Title: Polar metabolites in human MOLT16 T-leukemia cells after copper chelation with BCS, with or without copper add-back

MOLT16 T-cell leukemia cells were grown for 6-8 days with vehicle, with the copper chelator bathocuproinedisulfonic acid (BCS), or with BCS plus copper(II) chloride. Because copper is a cofactor of mitochondrial complex IV, chelation can impair respiration and the nucleotide and amino acid synthesis that depend on it. Polar metabolites were measured by targeted HILIC LC-MS.

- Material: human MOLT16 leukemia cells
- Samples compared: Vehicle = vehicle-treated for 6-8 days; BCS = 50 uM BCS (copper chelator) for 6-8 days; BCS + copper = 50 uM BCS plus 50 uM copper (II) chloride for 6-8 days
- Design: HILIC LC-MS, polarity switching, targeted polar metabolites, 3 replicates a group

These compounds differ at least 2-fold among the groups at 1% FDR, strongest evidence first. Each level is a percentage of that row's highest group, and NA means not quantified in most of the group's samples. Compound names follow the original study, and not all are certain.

IMP: Vehicle = 3, BCS = 100, BCS + copper = 3; AICAR: Vehicle = 4, BCS = 100, BCS + copper = 76; Asparagine: Vehicle = 100, BCS = 16, BCS + copper = 100; Ribose 1-phosphate: Vehicle = 12, BCS = 100, BCS + copper = 12; Dihydroorotic acid: Vehicle = 27, BCS = 100, BCS + copper = 32; UDP-GlcNAc: Vehicle = 100, BCS = 30, BCS + copper = 84; Sedoheptulose 7-phosphate: Vehicle = 33, BCS = 100, BCS + copper = 24; Glycine: Vehicle = 100, BCS = 59, BCS + copper = 32; Citric acid: Vehicle = 89, BCS = 41, BCS + copper = 100.

IMP, ribose 1-phosphate and dihydroorotate peak under BCS and return to vehicle levels with copper, while asparagine and UDP-GlcNAc are lowest under BCS. AICAR stays high in the copper add-back group, so its rise is only partly reversed. Glycine is lowest with copper add-back rather than with BCS alone.